## Protein levels in developing xylem of wild-type and three dehydroshikimate dehydratase (QsuB) transgenic hybrid poplar lines

Developing xylem was scraped from debarked intermediate stem segments of 5-month-old greenhouse-grown hybrid poplar (Populus alba × Populus grandidentata, clone P39). Wild-type trees were compared with three independent transgenic lines expressing bacterial 3-dehydroshikimate dehydratase (QsuB). The enzyme diverts 3-dehydroshikimate from the shikimate pathway to protocatechuate, which limits supply to the phenylpropanoid pathway, lowers lignin and makes the wood easier to digest into sugars. The lines differ in QsuB protein abundance and in how strongly their lignin is reduced.

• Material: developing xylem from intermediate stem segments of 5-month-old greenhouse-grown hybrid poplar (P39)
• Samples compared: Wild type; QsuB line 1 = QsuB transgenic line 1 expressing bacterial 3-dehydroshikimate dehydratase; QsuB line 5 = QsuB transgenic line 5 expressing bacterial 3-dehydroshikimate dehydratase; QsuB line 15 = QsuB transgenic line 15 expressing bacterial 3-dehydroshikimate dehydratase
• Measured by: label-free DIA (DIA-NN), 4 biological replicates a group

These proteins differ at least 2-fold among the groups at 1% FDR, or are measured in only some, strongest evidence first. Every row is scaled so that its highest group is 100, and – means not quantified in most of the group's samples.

gene	protein id	protein	Wild type	QsuB line 1	QsuB line 5	QsuB line 15
D5086_0000274360	A0A4U5N8R0	Annexin	100	3	87	7
D5086_0000302510	A0A4U5MP11	NADP-dependent oxidoreductase domain-containing protein	11	100	8	70
D5086_0000174350	A0A4U5Q0F4	Calnexin family protein	97	64	100	9
D5086_0000160050	A0A4U5PZW1	glutathione transferase	3	100	3	12
D5086_0000207490	A0A4U5PNH7	glutathione transferase	11	100	13	74
D5086_0000150620	A0A4U5Q234	TPX2 C-terminal domain-containing protein	100	10	100	14
D5086_0000142080	A0A4U5Q3E5	Cytochrome P450 family protein	99	18	100	59
D5086_0000293780	A0A4V6A190	Probable 6-phosphogluconolactonase	94	15	100	41
D5086_0000281980	A0A4U5N8H4	GDSL esterase/lipase	15	100	17	60
D5086_0000134690	A0A4U5Q6K3	NmrA-like domain-containing protein	41	100	69	10
D5086_0000285020	A0A4U5MZP7	Patatin	19	92	36	100
D5086_0000195920	A0A4U5PQM5	GH10 domain-containing protein	7	100	26	66
D5086_0000085810	A0A4U5QML4	glutathione transferase	25	100	23	68
D5086_0000211250	A0A4U5PLC5	Oxalate--CoA ligase-like	29	100	24	60
D5086_0000316920	A0A4U5MBQ9	In2-1 family protein	28	100	29	59
D5086_0000036560	A0A4U5QWR0	glucan endo-1,3-beta-D-glucosidase	7	100	71	10
D5086_0000297450	A0A4U5MXP2	Ribosomal protein eL8/eL30/eS12/Gadd45 domain-containing protein	13	12	12	100
D5086_0000133880	A0A4U5Q6D7	Oxidoreductase family protein	76	41	100	21
D5086_0000277890	A0A4U5N7U3	3-oxo-Delta(4,5)-steroid 5-beta-reductase-like	44	100	44	79
D5086_0000243040	A0A4U5NSL4	Exportin1 family protein	100	11	95	–
D5086_0000191360	A0A4U5PT93	Late embryogenesis abundant protein LEA-2 subgroup domain-containing protein	100	28	96	25
D5086_0000310490	A0A4U5MCQ8	NADP-dependent oxidoreductase domain-containing protein	–	100	–	22
D5086_0000293420	A0A4U5MWJ7	Stress-response A/B barrel domain-containing protein	28	100	24	79
D5086_0000153580	A0A4U5Q1H0	Isoflavone reductase family protein	18	100	33	34
D5086_0000166160	A0A4U5Q197	Malate dehydrogenase	30	100	16	59
D5086_0000014020	A0A4U5R198	FAS1 domain-containing protein	70	18	100	33
D5086_0000190720	A0A4U5PQQ3	Ferredoxin-related family protein	64	16	100	52
D5086_0000177160	A0A4U5PUV0	Acyl-CoA-binding protein	100	37	88	45
D5086_0000055510	A0A4U5QQV0	phosphopyruvate hydratase	42	100	50	86
D5086_0000055090	A0A4V6AB22	Gamma-tonoplast intrinsic protein 2	100	43	99	47
D5086_0000146420	A0A4U5Q625	Dienelactone hydrolase family protein	49	100	53	80
rbcL	A0A3Q9U3T9	Ribulose bisphosphate carboxylase large chain	37	100	44	78
D5086_0000211380	A0A4U5PLU7	Tubulin beta chain	100	41	97	61
D5086_0000115030	A0A4U5QB30	phosphopyruvate hydratase	38	100	50	80
D5086_0000265230	A0A4U5NLR0	Enoyl reductase (ER) domain-containing protein	86	64	100	34
D5086_0000196450	A0A4U5PS29	Argininosuccinate lyase	38	100	32	54
D5086_0000012390	A0A4U5R1E7	Putative nucleolar protein 5-2	38	85	39	100
D5086_0000275240	A0A4V6A2E9	Fasciclin-like AGP 15 family protein	62	27	100	45
D5086_0000111250	A0A4U5QCK1	Laccase-12-like	40	100	31	90
D5086_0000228740	A0A4U5P3K0	Uncharacterized protein	37	100	50	87
D5086_0000269570	A0A4V6A2J3	Chaperonin CPN60-2 family protein	21	100	90	91
D5086_0000257720	A0A4U5NP51	Thioredoxin domain-containing protein	41	93	45	100
D5086_0000243620	A0A4U5NSA8	Carboxypeptidase	42	84	62	100
D5086_0000111810	A0A4U5QGR2	GDSL-motif lipase/hydrolase family protein	100	39	100	57
D5086_0000262040	A0A4U5MPG7	Actin family protein	100	39	86	57
D5086_0000096570	A0A4U5QF09	Trans-cinnamate 4-hydroxylase	95	32	100	59
D5086_0000097320	A0A4U5Q849	SH3 domain-containing protein 3	24	39	64	100
D5086_0000293410	A0A4U5MWW4	Stress-response A/B barrel domain-containing protein	31	100	33	81
D5086_0000217470	A0A4U5P7W1	Fasciclin-like AGP 15 family protein	62	28	100	47
D5086_0000293830	A0A4U5MWS1	Nuclear transport factor 2 family protein	39	100	51	72
D5086_0000011010	A0A4U5QZS5	Histone H4	100	45	98	76
D5086_0000272560	A0A4U5N8Y9	Uncharacterized protein	–	100	97	29
D5086_0000057060	A0A4U5P392	Laccase family protein	58	100	31	64
D5086_0000207690	A0A4U5PNJ8	non-reducing end alpha-L-arabinofuranosidase	42	100	55	100
D5086_0000027400	A0A4U5R2A2	Acyl-activating enzyme 17 family protein	97	39	100	64
D5086_0000149400	A0A4U5Q187	Alpha-L-arabinofuranosidase B arabinose-binding domain-containing protein	44	87	62	100
D5086_0000291470	A0A4U5MXT0	UDP-arabinopyranose mutase	28	100	40	60
D5086_0000284240	A0A4U5N052	Putative polygalacturonase	31	72	77	100
D5086_0000296000	A0A4U5MX07	Ferritin	–	100	33	33
D5086_0000164380	A0A4U5PY53	NAD(P)H dehydrogenase (quinone)	44	96	55	100
D5086_0000101320	A0A4U5QEI8	Cysteine proteinase inhibitor	100	52	94	38
D5086_0000174710	A0A4U5PU66	Protein SPIRAL1-like 5	76	36	100	55
D5086_0000045140	A0A4U5QTQ4	Glycosyltransferase	85	44	100	67
D5086_0000132200	A0A4U5Q505	LIM domain protein GLIM1a	85	29	100	41
D5086_0000116290	A0A4U5QED3	Uncharacterized protein	48	85	49	100
D5086_0000204350	A0A4U5PND5	H(+)-exporting diphosphatase	85	43	100	57
D5086_0000174940	A0A4U5PVD9	Putative plasma membrane intrinsic protein	82	40	100	69
D5086_0000190970	A0A4U5PQS9	17.9 kDa class II heat shock protein-like	37	100	48	36
D5086_0000166840	A0A4U5PWU0	Protein ASPARTIC PROTEASE IN GUARD CELL 1	100	43	91	74
D5086_0000115140	A0A4U5QAX8	Iron-binding zinc finger CDGSH type domain-containing protein	56	100	38	92
D5086_0000220940	A0A4U5P5P9	RRM domain-containing protein	100	53	87	50
D5086_0000255110	A0A4U5NPR6	Glycine-rich RNA-binding protein	100	46	88	56
D5086_0000267700	A0A4U5NJN3	Bet v I/Major latex protein domain-containing protein	79	41	100	60
D5086_0000233100	A0A4U5P2Z3	Histone-arginine methyltransferase 1.3	100	47	89	95
D5086_0000329390	A0A4V5ZX36	Oxidoreductase family protein	49	100	61	86
D5086_0000052740	A0A4U5QSL3	Ectonucleotide pyrophosphatase/phosphodiesterase family member 3-like	43	83	64	100
D5086_0000087920	A0A4U5QHP7	Inositol-1-monophosphatase	90	50	100	91
D5086_0000143940	A0A4U5Q2N8	S-adenosylmethionine synthase	86	49	100	74
D5086_0000114180	A0A4U5MCG3	PCI domain-containing protein	43	100	71	90
D5086_0000124740	A0A4U5Q7B0	C2 domain-containing family protein	77	–	100	47
D5086_0000066260	A0A4U5QMI5	Desumoylating isopeptidase 1	100	49	99	83

Wild type and line 5 often look alike, while lines 1 and 15 share many differences from them. Several glutathione transferases peak in line 1 and are also raised in line 15, alongside an isoflavone reductase family protein and a GH10 xylanase-domain protein, while an annexin is high only in wild type and line 5. Each line is a separate insertion event, so differences seen in a single line may reflect that event rather than QsuB activity.